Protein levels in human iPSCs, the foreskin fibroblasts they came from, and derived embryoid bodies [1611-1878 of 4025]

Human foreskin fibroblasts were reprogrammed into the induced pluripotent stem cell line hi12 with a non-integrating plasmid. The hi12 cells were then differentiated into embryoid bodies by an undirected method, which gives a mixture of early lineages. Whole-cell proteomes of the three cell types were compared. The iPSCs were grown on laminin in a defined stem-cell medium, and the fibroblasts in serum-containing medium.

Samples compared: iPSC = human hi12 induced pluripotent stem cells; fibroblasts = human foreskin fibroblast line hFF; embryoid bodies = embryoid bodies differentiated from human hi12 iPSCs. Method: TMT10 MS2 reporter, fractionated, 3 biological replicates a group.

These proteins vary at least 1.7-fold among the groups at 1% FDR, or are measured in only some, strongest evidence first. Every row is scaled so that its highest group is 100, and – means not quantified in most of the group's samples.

Rhophilin-2 (RHPN2/RHPN2P1): iPSC = 100, fibroblasts = 34, embryoid bodies = 71; Nucleolar RNA helicase 2 (DDX21): iPSC = 100, fibroblasts = 38, embryoid bodies = 71; Paired amphipathic helix protein Sin3a (SIN3A): iPSC = 75, fibroblasts = 40, embryoid bodies = 100; UTP--glucose-1-phosphate uridylyltransferase (UGP2): iPSC = 100, fibroblasts = 41, embryoid bodies = 47; WASH complex subunit 5 (WASHC5): iPSC = 36, fibroblasts = 100, embryoid bodies = 36; Protein phosphatase 1 regulatory subunit 7 (PPP1R7): iPSC = 34, fibroblasts = 100, embryoid bodies = 42; Protein MON2 homolog (MON2): iPSC = 38, fibroblasts = 100, embryoid bodies = 46; Splicing factor YJU2 (YJU2): iPSC = 100, fibroblasts = 34, embryoid bodies = 93; Serine/threonine-protein phosphatase 4 regulatory subunit 2 (PPP4R2): iPSC = 76, fibroblasts = 37, embryoid bodies = 100; Delta-aminolevulinic acid dehydratase (ALAD): iPSC = 32, fibroblasts = 100, embryoid bodies = 45; Squalene monooxygenase (SQLE): iPSC = 100, fibroblasts = 37, embryoid bodies = 49; Protein GOLM2 (GOLM2): iPSC = 49, fibroblasts = 100, embryoid bodies = 41; ATP-dependent RNA helicase DDX19B (DDX19B): iPSC = 37, fibroblasts = 100, embryoid bodies = 28; Protein polybromo-1 (PBRM1): iPSC = 70, fibroblasts = 41, embryoid bodies = 100; ATP synthase peripheral stalk subunit OSCP, mitochondrial (H7C0C1): iPSC = 98, fibroblasts = 33, embryoid bodies = 100; V-type proton ATPase subunit G 1 (ATP6V1G1): iPSC = 46, fibroblasts = 100, embryoid bodies = 34; DNA-directed RNA polymerase, mitochondrial (POLRMT): iPSC = 100, fibroblasts = 32, embryoid bodies = 63; High mobility group protein HMGI-C (HMGA2): iPSC = 30, fibroblasts = 30, embryoid bodies = 100.
Piezo-type mechanosensitive ion channel component 1 (PIEZO1): iPSC = 33, fibroblasts = 100, embryoid bodies = 29; Hypermethylated in cancer 2 protein (HIC2): iPSC = 65, fibroblasts = 27, embryoid bodies = 100; Fibronectin type-III domain-containing protein 3A (FNDC3A): iPSC = 37, fibroblasts = 100, embryoid bodies = 67; Probable ribosome biogenesis protein RLP24 (RSL24D1): iPSC = 100, fibroblasts = 36, embryoid bodies = 79; Progranulin (GRN): iPSC = 32, fibroblasts = 100, embryoid bodies = 39; Glycosyltransferase 8 domain-containing protein 1 (GLT8D1): iPSC = 26, fibroblasts = 100, embryoid bodies = 38; Protein GREB1 (GREB1): iPSC = 27, fibroblasts = 31, embryoid bodies = 100; Serine--tRNA ligase, mitochondrial (SARS2): iPSC = 100, fibroblasts = 41, embryoid bodies = 77; Phosphatidylinositol 4-phosphate 3-kinase C2 domain-containing subunit beta (PIK3C2B): iPSC = 50, fibroblasts = 21, embryoid bodies = 100; Inhibitor of growth protein 5 (ING5): iPSC = 93, fibroblasts = 32, embryoid bodies = 100; TBC1 domain family member 20 (TBC1D20): iPSC = 29, fibroblasts = 100, embryoid bodies = 42; cAMP-dependent protein kinase type II-alpha regulatory subunit (PRKAR2A): iPSC = 39, fibroblasts = 100, embryoid bodies = 50; Translocating chain-associated membrane protein 1 (TRAM1): iPSC = 30, fibroblasts = 100, embryoid bodies = 44; Utrophin (UTRN): iPSC = 46, fibroblasts = 100, embryoid bodies = 39; Dynamin-binding protein (DNMBP): iPSC = 38, fibroblasts = 100, embryoid bodies = 49; FK506-binding protein 15 (FKBP15): iPSC = 41, fibroblasts = 100, embryoid bodies = 42; IQ motif and SEC7 domain-containing protein 2 (IQSEC2): iPSC = 100, fibroblasts = 58, embryoid bodies = 29; Translocon-associated protein subunit alpha (SSR1): iPSC = 35, fibroblasts = 100, embryoid bodies = 27.
DNA-directed RNA polymerase III subunit RPC2 (POLR3B): iPSC = 100, fibroblasts = 40, embryoid bodies = 81; Biogenesis of lysosome-related organelles complex 1 subunit 3 (BLOC1S3): iPSC = 21, fibroblasts = 100, embryoid bodies = 33; Cyclin-dependent kinase 6 (CDK6): iPSC = 36, fibroblasts = 65, embryoid bodies = 100; Ras-related protein Rab-27A (RAB27A): iPSC = 25, fibroblasts = 100, embryoid bodies = 26; Protein FAM114A2 (FAM114A2): iPSC = 35, fibroblasts = 100, embryoid bodies = 47; DENN domain-containing protein 2B (DENND2B): iPSC = 32, fibroblasts = 100, embryoid bodies = 86; [Pyruvate dehydrogenase [acetyl-transferring]]-phosphatase 2, mitochondrial (PDP2): iPSC = 100, fibroblasts = 21, embryoid bodies = 42; Putative RNA-binding protein Luc7-like 1 (LUC7L): iPSC = 89, fibroblasts = 39, embryoid bodies = 100; Nucleolar GTP-binding protein 2 (GNL2): iPSC = 100, fibroblasts = 38, embryoid bodies = 75; Galectin-8 (LGALS8): iPSC = 35, fibroblasts = 100, embryoid bodies = 23; Zyxin (ZYX): iPSC = 37, fibroblasts = 100, embryoid bodies = 35; Delta(24)-sterol reductase (DHCR24): iPSC = 100, fibroblasts = 41, embryoid bodies = 57; UDP-glucose:glycoprotein glucosyltransferase 1 (UGGT1): iPSC = 42, fibroblasts = 100, embryoid bodies = 63; Peroxisomal acyl-coenzyme A oxidase 1 (ACOX1): iPSC = 51, fibroblasts = 100, embryoid bodies = 37; Protein HTATIP2 (HTATIP2): iPSC = 100, fibroblasts = 62, embryoid bodies = 33; Tropomyosin 1 (TPM1): iPSC = 38, fibroblasts = 100, embryoid bodies = 53; Vinexin (SORBS3): iPSC = 32, fibroblasts = 100, embryoid bodies = 30; F-BAR domain only protein 2 (FCHO2): iPSC = 55, fibroblasts = 100, embryoid bodies = 35.
RNA-binding protein MEX3A (MEX3A): iPSC = 56, fibroblasts = 32, embryoid bodies = 100; Choline kinase alpha (CHKA): iPSC = 100, fibroblasts = 30, embryoid bodies = 66; Homeobox protein SIX4 (SIX4): iPSC = 100, fibroblasts = 33, embryoid bodies = 47; Vesicle transport protein USE1 (USE1): iPSC = 41, fibroblasts = 100, embryoid bodies = 49; Plasma membrane calcium-transporting ATPase 3 (ATP2B3): iPSC = 25, fibroblasts = 100, embryoid bodies = 70; Nucleus accumbens-associated protein 1 (NACC1): iPSC = 100, fibroblasts = 32, embryoid bodies = 92; Transducin-like enhancer protein 4 (TLE4): iPSC = 27, fibroblasts = 90, embryoid bodies = 100; Uncharacterized protein C11orf98 (C11orf98): iPSC = 100, fibroblasts = 39, embryoid bodies = 77; Procollagen galactosyltransferase 2 (COLGALT2): iPSC = 27, fibroblasts = 35, embryoid bodies = 100; Paralemmin-1 (PALM): iPSC = 33, fibroblasts = 67, embryoid bodies = 100; Brefeldin A-inhibited guanine nucleotide-exchange protein 2 (ARFGEF2): iPSC = 48, fibroblasts = 100, embryoid bodies = 39; Choline/ethanolamine transporter FLVCR1 (FLVCR1): iPSC = 100, fibroblasts = 36, embryoid bodies = 62; WASH complex subunit 2A (WASHC2A): iPSC = 26, fibroblasts = 100, embryoid bodies = 28; Ras-related protein Rap-2b (RAP2B): iPSC = 36, fibroblasts = 100, embryoid bodies = 52; Mitogen-activated protein kinase kinase kinase 20 (MAP3K20): iPSC = 33, fibroblasts = 100, embryoid bodies = 32; Uncharacterized protein KIAA1671 (KIAA1671): iPSC = 100, fibroblasts = 36, embryoid bodies = 99; Pleiotrophin (PTN): iPSC = 31, fibroblasts = 79, embryoid bodies = 100; TGF-beta receptor type-1 (TGFBR1): iPSC = 33, fibroblasts = 100, embryoid bodies = 51.
Ras-related protein Rab-2A (RAB2A): iPSC = 45, fibroblasts = 100, embryoid bodies = 41; Beta-2-syntrophin (SNTB2): iPSC = 31, fibroblasts = 100, embryoid bodies = 32; Glutamine and serine-rich protein 1 (QSER1): iPSC = 100, fibroblasts = 33, embryoid bodies = 82; Little elongation complex subunit 2 (ICE2): iPSC = 100, fibroblasts = 31, embryoid bodies = 96; Solute carrier family 2, facilitated glucose transporter member 1 (SLC2A1): iPSC = 97, fibroblasts = 29, embryoid bodies = 100; Cytochrome b-245 light chain (CYBA): iPSC = 100, fibroblasts = 68, embryoid bodies = 33; cAMP-dependent protein kinase catalytic subunit beta (PRKACB): iPSC = 38, fibroblasts = 100, embryoid bodies = 49; Bcl-2-like protein 13 (BCL2L13): iPSC = 27, fibroblasts = 100, embryoid bodies = 26; Armadillo repeat-containing X-linked protein 4 (ARMCX4): iPSC = 100, fibroblasts = 40, embryoid bodies = 72; NAD kinase (NADK): iPSC = 31, fibroblasts = 100, embryoid bodies = 28; Origin recognition complex subunit 2 (ORC2): iPSC = 98, fibroblasts = 34, embryoid bodies = 100; Nitric oxide-associated protein 1 (NOA1): iPSC = 100, fibroblasts = 34, embryoid bodies = 52; Serpin H1 (SERPINH1): iPSC = 44, fibroblasts = 100, embryoid bodies = 46; DNA-directed RNA polymerase I subunit RPA2 (POLR1B): iPSC = 100, fibroblasts = 40, embryoid bodies = 63; Calretinin (CALB2): iPSC = 26, fibroblasts = 100, embryoid bodies = 42; Glycine--tRNA ligase (GARS1): iPSC = 52, fibroblasts = 100, embryoid bodies = 39; Tetratricopeptide repeat protein 28 (TTC28): iPSC = 36, fibroblasts = 81, embryoid bodies = 100; Protein SET (SET/SETSIP): iPSC = 100, fibroblasts = 38, embryoid bodies = 100.
Sorting nexin-3 (SNX3): iPSC = 38, fibroblasts = 100, embryoid bodies = 47; Dystonin (DST): iPSC = 44, fibroblasts = 100, embryoid bodies = 36; Probable phospholipid-transporting ATPase IIA (ATP9A): iPSC = 27, fibroblasts = 100, embryoid bodies = 35; Ena/VASP-like protein (EVL): iPSC = 31, fibroblasts = 100, embryoid bodies = 78; High mobility group nucleosome-binding domain-containing protein 3 (HMGN3): iPSC = 85, fibroblasts = 26, embryoid bodies = 100; Cyclin-dependent kinase 1 (CDK1): iPSC = 92, fibroblasts = 41, embryoid bodies = 100; Cdc42 effector protein 3 (CDC42EP3): iPSC = 24, fibroblasts = 100, embryoid bodies = 36; DNA replication licensing factor MCM4 (MCM4): iPSC = 100, fibroblasts = 32, embryoid bodies = 96; Receptor-type tyrosine-protein phosphatase kappa (PTPRK): iPSC = 57, fibroblasts = 100, embryoid bodies = 38; Protein GPR108 (GPR108): iPSC = 38, fibroblasts = 100, embryoid bodies = 27; N-acetylgalactosaminyltransferase 7 (GALNT7): iPSC = 100, fibroblasts = 40, embryoid bodies = 54; AP2-associated protein kinase 1 (AAK1): iPSC = 40, fibroblasts = 100, embryoid bodies = 43; Heme-binding protein 1 (HEBP1): iPSC = 38, fibroblasts = 100, embryoid bodies = 38; Unconventional myosin-IXb (MYO9B): iPSC = 39, fibroblasts = 100, embryoid bodies = 43; Transcription factor Dp-2 (TFDP2): iPSC = 91, fibroblasts = 31, embryoid bodies = 100; Rho guanine nucleotide exchange factor TIAM2 (TIAM2): iPSC = 100, fibroblasts = 25, embryoid bodies = 48; Cytosolic carboxypeptidase 1 (AGTPBP1): iPSC = 100, fibroblasts = 35, embryoid bodies = 98; STE20/SPS1-related proline-alanine-rich protein kinase (STK39): iPSC = 45, fibroblasts = 100, embryoid bodies = 41.
Acyl-CoA dehydrogenase family member 11 (ACAD11): iPSC = 38, fibroblasts = 100, embryoid bodies = 37; Mitochondrial carnitine/acylcarnitine carrier protein (SLC25A20): iPSC = 34, fibroblasts = 100, embryoid bodies = 34; Microtubule cross-linking factor 1 (MTCL1): iPSC = 45, fibroblasts = 100, embryoid bodies = 37; Zinc finger protein 808 (ZNF808): iPSC = 71, fibroblasts = 29, embryoid bodies = 100; Dihydropyrimidinase-related protein 5 (DPYSL5): iPSC = 35, fibroblasts = 25, embryoid bodies = 100; Small EDRK-rich factor 1 (SERF1A): iPSC = 100, fibroblasts = 33, embryoid bodies = 87; U6 snRNA (guanine-N(2))-methyltransferase THUMPD2 (THUMPD2): iPSC = 100, fibroblasts = 35, embryoid bodies = 95; 3-hydroxyisobutyrate dehydrogenase, mitochondrial (HIBADH): iPSC = 36, fibroblasts = 100, embryoid bodies = 53; Protein phosphatase 1B (PPM1B): iPSC = 100, fibroblasts = 41, embryoid bodies = 59; Ras-responsive element-binding protein 1 (RREB1): iPSC = 72, fibroblasts = 25, embryoid bodies = 100; FHF complex subunit HOOK-interacting protein 2B (FHIP2B): iPSC = 35, fibroblasts = 100, embryoid bodies = 57; COMM domain-containing protein 9 (COMMD9): iPSC = 38, fibroblasts = 100, embryoid bodies = 46; Homeobox protein TGIF1 (TGIF1): iPSC = 100, fibroblasts = 30, embryoid bodies = 81; ATP-binding cassette sub-family D member 1 (ABCD1): iPSC = 39, fibroblasts = 100, embryoid bodies = 53; Rab GTPase-activating protein 1 (RABGAP1): iPSC = 44, fibroblasts = 100, embryoid bodies = 49; Annexin A7 (ANXA7): iPSC = 49, fibroblasts = 100, embryoid bodies = 36; Coiled-coil domain-containing protein 167 (CCDC167): iPSC = 36, fibroblasts = 48, embryoid bodies = 100; Tetranectin (CLEC3B): iPSC = 41, fibroblasts = 100, embryoid bodies = 30.
Rho-related GTP-binding protein RhoG (RHOG): iPSC = 37, fibroblasts = 100, embryoid bodies = 40; Centrosomal protein of 76 kDa (CEP76): iPSC = 93, fibroblasts = 37, embryoid bodies = 100; Chloride intracellular channel protein 4 (CLIC4): iPSC = 30, fibroblasts = 100, embryoid bodies = 30; Filamin-binding LIM protein 1 (FBLIM1): iPSC = 56, fibroblasts = 100, embryoid bodies = 39; Protein VAC14 homolog (VAC14): iPSC = 41, fibroblasts = 100, embryoid bodies = 60; Protein LRATD2 (LRATD2): iPSC = 80, fibroblasts = 24, embryoid bodies = 100; F-box/LRR-repeat protein 19 (FBXL19): iPSC = 86, fibroblasts = 33, embryoid bodies = 100; Arf-GAP with SH3 domain, ANK repeat and PH domain-containing protein 2 (ASAP2): iPSC = 35, fibroblasts = 100, embryoid bodies = 81; Histone chaperone ASF1A (ASF1A): iPSC = 100, fibroblasts = 36, embryoid bodies = 86; Proline-serine-threonine phosphatase-interacting protein 2 (PSTPIP2): iPSC = 28, fibroblasts = 100, embryoid bodies = 52; Extracellular matrix organizing protein FRAS1 (FRAS1): iPSC = 100, fibroblasts = 39, embryoid bodies = 54; Follistatin-related protein 1 (FSTL1): iPSC = 40, fibroblasts = 100, embryoid bodies = 44; Methylosome subunit pICln (CLNS1A): iPSC = 100, fibroblasts = 34, embryoid bodies = 92; F-actin-uncapping protein LRRC16A (CARMIL1): iPSC = 100, fibroblasts = 42, embryoid bodies = 41; WD repeat-containing protein 44 (WDR44): iPSC = 65, fibroblasts = 100, embryoid bodies = 36; Ubiquitin-conjugating enzyme E2 variant 3 (UEVLD): iPSC = 29, fibroblasts = 100, embryoid bodies = 29; Phosphoglucomutase-1 (PGM1): iPSC = 42, fibroblasts = 100, embryoid bodies = 96; Lysine-specific demethylase 4B (KDM4B): iPSC = 35, fibroblasts = 37, embryoid bodies = 100.
Actin-related protein 2/3 complex subunit 1A (A0A1W2PNV4): iPSC = 46, fibroblasts = 100, embryoid bodies = 41; Testis development-related protein (TDRP): iPSC = 100, fibroblasts = 27, embryoid bodies = 32; WD repeat-containing protein 74 (WDR74): iPSC = 100, fibroblasts = 38, embryoid bodies = 80; Polypeptide N-acetylgalactosaminyltransferase 6 (GALNT6): iPSC = 29, fibroblasts = 100, embryoid bodies = 29; SUN domain-containing ossification factor (SUCO): iPSC = 55, fibroblasts = 28, embryoid bodies = 100; Cell growth-regulating nucleolar protein (LYAR): iPSC = 100, fibroblasts = 41, embryoid bodies = 72; Talin-2 (TLN2): iPSC = 44, fibroblasts = 100, embryoid bodies = 71; Transforming growth factor-beta receptor-associated protein 1 (TGFBRAP1): iPSC = 30, fibroblasts = 100, embryoid bodies = 39; RNA-binding protein MEX3B (MEX3B): iPSC = 53, fibroblasts = 23, embryoid bodies = 100; COP9 signalosome complex subunit 7a (COPS7A): iPSC = 47, fibroblasts = 100, embryoid bodies = 43; CCAAT/enhancer-binding protein zeta (CEBPZ): iPSC = 100, fibroblasts = 36, embryoid bodies = 67; V-type proton ATPase subunit d 1 (ATP6V0D1): iPSC = 43, fibroblasts = 100, embryoid bodies = 44; ADP-ribosylation factor 6 (ARF6): iPSC = 42, fibroblasts = 100, embryoid bodies = 36; Arylsulfatase B (ARSB): iPSC = 35, fibroblasts = 100, embryoid bodies = 65; Sodium-coupled neutral amino acid symporter 2 (SLC38A2): iPSC = 87, fibroblasts = 100, embryoid bodies = 29; DNA topoisomerase 2-binding protein 1 (TOPBP1): iPSC = 89, fibroblasts = 35, embryoid bodies = 100; CWF19-like protein 2 (CWF19L2): iPSC = 100, fibroblasts = 39, embryoid bodies = 100; Kelch-like protein 7 (KLHL7): iPSC = 100, fibroblasts = 28, embryoid bodies = 49.
Ribosome biogenesis protein WDR12 (WDR12): iPSC = 100, fibroblasts = 40, embryoid bodies = 76; M-phase inducer phosphatase 3 (CDC25C): iPSC = 100, fibroblasts = 33, embryoid bodies = 76; tRNA selenocysteine 1-associated protein 1 (TRNAU1AP): iPSC = 50, fibroblasts = 26, embryoid bodies = 100; Acyl-coenzyme A thioesterase 9, mitochondrial (ACOT9): iPSC = 50, fibroblasts = 100, embryoid bodies = 40; Agrin (AGRN): iPSC = 100, fibroblasts = 40, embryoid bodies = 52; TPM1: iPSC = 28, fibroblasts = 100, embryoid bodies = 31; N-sulphoglucosamine sulphohydrolase (SGSH): iPSC = 36, fibroblasts = 100, embryoid bodies = 53; Mitochondrial ribonuclease P catalytic subunit (PRORP): iPSC = 100, fibroblasts = 38, embryoid bodies = 59; Coatomer subunit gamma-1 (COPG1): iPSC = 41, fibroblasts = 100, embryoid bodies = 36; Core-binding factor subunit beta (CBFB): iPSC = 33, fibroblasts = 100, embryoid bodies = 79; DnaJ homolog subfamily C member 3 (DNAJC3): iPSC = 47, fibroblasts = 100, embryoid bodies = 41; Phosphatidylinositol 4-kinase type 2-alpha (PI4K2A): iPSC = 38, fibroblasts = 100, embryoid bodies = 37; Sulfotransferase 1A4 (SULT1A4/SULT1A3/SULT1A1): iPSC = 100, fibroblasts = 23, embryoid bodies = 98; V-type proton ATPase 16 kDa proteolipid subunit c (ATP6V0C): iPSC = 34, fibroblasts = 100, embryoid bodies = 32; Heterogeneous nuclear ribonucleoprotein D-like (HNRNPDL): iPSC = 65, fibroblasts = 38, embryoid bodies = 100; Partner and localizer of BRCA2 (PALB2): iPSC = 100, fibroblasts = 31, embryoid bodies = 96; Afadin (AFDN): iPSC = 100, fibroblasts = 45, embryoid bodies = 96; General transcription factor 3C polypeptide 1 (GTF3C1): iPSC = 100, fibroblasts = 45, embryoid bodies = 99.
Colorectal mutant cancer protein (MCC): iPSC = 44, fibroblasts = 32, embryoid bodies = 100; SLIT-ROBO Rho GTPase-activating protein 2 (SRGAP2/SRGAP2B): iPSC = 42, fibroblasts = 100, embryoid bodies = 85; Frizzled-7 (FZD7): iPSC = 100, fibroblasts = 54, embryoid bodies = 38; Equilibrative nucleoside transporter 1 (SLC29A1): iPSC = 100, fibroblasts = 26, embryoid bodies = 25; Formylglycine-generating enzyme (SUMF1): iPSC = 37, fibroblasts = 100, embryoid bodies = 37; Lysine-specific histone demethylase 1A (KDM1A): iPSC = 97, fibroblasts = 44, embryoid bodies = 100; AN1-type zinc finger protein 5 (ZFAND5): iPSC = 100, fibroblasts = 34, embryoid bodies = 51; Ragulator complex protein LAMTOR5 (LAMTOR5): iPSC = 21, fibroblasts = 100, embryoid bodies = 20; Synaptophysin-like protein 1 (SYPL1): iPSC = 39, fibroblasts = 100, embryoid bodies = 29; Tumor necrosis factor receptor superfamily member 1A (TNFRSF1A): iPSC = 35, fibroblasts = 100, embryoid bodies = 30; Lysosome-associated membrane glycoprotein 2 (LAMP2): iPSC = 26, fibroblasts = 100, embryoid bodies = 31; Wee1-like protein kinase (WEE1): iPSC = 85, fibroblasts = 33, embryoid bodies = 100; Spermatogenesis-associated protein 20 (SPATA20): iPSC = 31, fibroblasts = 100, embryoid bodies = 31; Rho GTPase-activating protein 1 (ARHGAP1): iPSC = 43, fibroblasts = 100, embryoid bodies = 41; LIM domain-binding protein 1 (LDB1): iPSC = 58, fibroblasts = 32, embryoid bodies = 100; 1-phosphatidylinositol 4,5-bisphosphate phosphodiesterase eta-1 (PLCH1): iPSC = 73, fibroblasts = 30, embryoid bodies = 100; Chromosome alignment-maintaining phosphoprotein 1 (CHAMP1): iPSC = 68, fibroblasts = 43, embryoid bodies = 100; (E3-independent) E2 ubiquitin-conjugating enzyme (UBE2O): iPSC = 100, fibroblasts = 42, embryoid bodies = 72.
E3 ubiquitin-protein ligase TRIM56 (TRIM56): iPSC = 57, fibroblasts = 100, embryoid bodies = 34; Glutaredoxin-1 (GLRX): iPSC = 16, fibroblasts = 100, embryoid bodies = 19; Unconventional myosin-Va (MYO5A): iPSC = 41, fibroblasts = 100, embryoid bodies = 48; Tubulin--tyrosine ligase-like protein 12 (TTLL12): iPSC = 100, fibroblasts = 42, embryoid bodies = 72; Transcription initiation factor TFIID subunit 6 (TAF6): iPSC = 100, fibroblasts = 41, embryoid bodies = 98; Peroxiredoxin-5, mitochondrial (PRDX5): iPSC = 44, fibroblasts = 100, embryoid bodies = 39; ATP-binding cassette sub-family B member 6 (ABCB6): iPSC = 100, fibroblasts = 65, embryoid bodies = 36; Proto-oncogene Wnt-3 (WNT3): iPSC = 57, fibroblasts = 33, embryoid bodies = 100; Adaptin ear-binding coat-associated protein 2 (NECAP2): iPSC = 42, fibroblasts = 100, embryoid bodies = 67; 5'-AMP-activated protein kinase subunit gamma-1 (PRKAG1): iPSC = 44, fibroblasts = 100, embryoid bodies = 37; Centrin-3 (CETN3): iPSC = 100, fibroblasts = 38, embryoid bodies = 91; 2-hydroxyacyl-CoA lyase 1 (HACL1): iPSC = 100, fibroblasts = 40, embryoid bodies = 63; Protein THEMIS2 (THEMIS2): iPSC = 100, fibroblasts = 22, embryoid bodies = 58; High affinity cationic amino acid transporter 1 (SLC7A1): iPSC = 55, fibroblasts = 100, embryoid bodies = 36; Zinc finger protein 770 (ZNF770): iPSC = 100, fibroblasts = 34, embryoid bodies = 67; Ubiquitin-conjugating enzyme E2 C (UBE2C): iPSC = 100, fibroblasts = 40, embryoid bodies = 100; Lysine-rich nucleolar protein 1 (KNOP1): iPSC = 100, fibroblasts = 31, embryoid bodies = 91; E3 ubiquitin-protein ligase TRIM22 (TRIM22): iPSC = 100, fibroblasts = 74, embryoid bodies = 38.
EVI5-like protein (EVI5L): iPSC = 32, fibroblasts = 100, embryoid bodies = 53; Tight junction protein 2 (TJP2): iPSC = 100, fibroblasts = 61, embryoid bodies = 40; AP-3 complex subunit beta-1 (AP3B1): iPSC = 41, fibroblasts = 100, embryoid bodies = 46; DNA mismatch repair protein Mlh1 (MLH1): iPSC = 100, fibroblasts = 44, embryoid bodies = 96; Sister chromatid cohesion protein DCC1 (DSCC1): iPSC = 100, fibroblasts = 39, embryoid bodies = 87; Vam6/Vps39-like protein (VPS39): iPSC = 40, fibroblasts = 100, embryoid bodies = 42; L-2-hydroxyglutarate dehydrogenase, mitochondrial (L2HGDH): iPSC = 100, fibroblasts = 37, embryoid bodies = 80; Galactosylgalactosylxylosylprotein 3-beta-glucuronosyltransferase 3 (B3GAT3): iPSC = 38, fibroblasts = 100, embryoid bodies = 65; Angio-associated migratory cell protein (AAMP): iPSC = 100, fibroblasts = 42, embryoid bodies = 54; Guanylate kinase (GUK1): iPSC = 31, fibroblasts = 100, embryoid bodies = 41; Ubiquitin carboxyl-terminal hydrolase 28 (USP28): iPSC = 100, fibroblasts = 38, embryoid bodies = 65; Zinc finger protein ubi-d4 (DPF2): iPSC = 72, fibroblasts = 35, embryoid bodies = 100; Protein S100-A10 (S100A10): iPSC = 29, fibroblasts = 100, embryoid bodies = 26; Centromere protein H (CENPH): iPSC = 100, fibroblasts = 32, embryoid bodies = 74; Caytaxin (ATCAY): iPSC = 100, fibroblasts = 21, embryoid bodies = 55; Centrosomal protein of 112 kDa (CEP112): iPSC = 16, fibroblasts = 100, embryoid bodies = 77; Regulator of G-protein signaling 19 (RGS19/RGS17/RGS20): iPSC = 34, fibroblasts = 100, embryoid bodies = 34; DNA repair protein XRCC1 (XRCC1): iPSC = 66, fibroblasts = 39, embryoid bodies = 100.
RNA-binding motif, single-stranded-interacting protein 1 (RBMS1): iPSC = 40, fibroblasts = 100, embryoid bodies = 61; Arylamine N-acetyltransferase 1 (NAT1): iPSC = 48, fibroblasts = 100, embryoid bodies = 27; CD320 antigen (CD320): iPSC = 100, fibroblasts = 38, embryoid bodies = 61; Band 4.1-like protein 3 (EPB41L3): iPSC = 29, fibroblasts = 100, embryoid bodies = 49; Protein RRP5 homolog (PDCD11): iPSC = 100, fibroblasts = 45, embryoid bodies = 71; StAR-related lipid transfer protein 13 (STARD13): iPSC = 36, fibroblasts = 100, embryoid bodies = 37; RNA-binding protein Nova-2 (NOVA2): iPSC = 76, fibroblasts = 27, embryoid bodies = 100; Transcriptional repressor p66-alpha (GATAD2A): iPSC = 85, fibroblasts = 42, embryoid bodies = 100; Dynactin subunit 1 (DCTN1): iPSC = 43, fibroblasts = 100, embryoid bodies = 57; Type II inositol 1,4,5-trisphosphate 5-phosphatase (INPP5B): iPSC = 100, fibroblasts = 41, embryoid bodies = 97; Calreticulin (CALR): iPSC = 35, fibroblasts = 100, embryoid bodies = 34; eIF-2-alpha kinase GCN2 (EIF2AK4): iPSC = 100, fibroblasts = 71, embryoid bodies = 44; Targeting protein for Xklp2 (TPX2): iPSC = 96, fibroblasts = 45, embryoid bodies = 100; Copine-2 (CPNE2): iPSC = 34, fibroblasts = 100, embryoid bodies = 45; Protein spire homolog 1 (SPIRE1): iPSC = 32, fibroblasts = 100, embryoid bodies = 40; Rho guanine nucleotide exchange factor 12 (ARHGEF12): iPSC = 36, fibroblasts = 100, embryoid bodies = 43; Metal cation symporter ZIP14 (SLC39A14): iPSC = 100, fibroblasts = 52, embryoid bodies = 29; Discoidin, CUB and LCCL domain-containing protein 2 (DCBLD2): iPSC = 37, fibroblasts = 100, embryoid bodies = 34.
Alpha-protein kinase 3 (ALPK3): iPSC = 100, fibroblasts = 27, embryoid bodies = 78; Fibulin-1 (FBLN1): iPSC = 73, fibroblasts = 100, embryoid bodies = 42; DNA-binding protein inhibitor ID-1 (ID1): iPSC = 99, fibroblasts = 37, embryoid bodies = 100; Vesicle-associated membrane protein 2 (VAMP2): iPSC = 26, fibroblasts = 100, embryoid bodies = 62; Fermitin family homolog 1 (FERMT1): iPSC = 100, fibroblasts = 52, embryoid bodies = 28; DnaJ homolog subfamily C member 5 (DNAJC5): iPSC = 32, fibroblasts = 100, embryoid bodies = 25; Ral GTPase-activating protein subunit alpha-1 (RALGAPA1): iPSC = 36, fibroblasts = 100, embryoid bodies = 36; DNA-directed RNA polymerase III subunit RPC8 (POLR3H): iPSC = 95, fibroblasts = 33, embryoid bodies = 100; Glutathione synthetase (GSS): iPSC = 45, fibroblasts = 100, embryoid bodies = 69; Chromodomain-helicase-DNA-binding protein 1 (CHD1): iPSC = 82, fibroblasts = 39, embryoid bodies = 100; Transmembrane protein 65 (TMEM65): iPSC = 30, fibroblasts = 100, embryoid bodies = 44; Ganglioside-induced differentiation-associated protein 2 (GDAP2): iPSC = 41, fibroblasts = 100, embryoid bodies = 48; Rho GDP-dissociation inhibitor 1 (ARHGDIA): iPSC = 28, fibroblasts = 100, embryoid bodies = 33; Syntaxin-binding protein 2 (STXBP2): iPSC = 100, fibroblasts = 43, embryoid bodies = 92; Selenocysteine insertion sequence-binding protein 2 (SECISBP2): iPSC = 100, fibroblasts = 35, embryoid bodies = 75; SAGA-associated factor 29 (SGF29): iPSC = 83, fibroblasts = 37, embryoid bodies = 100.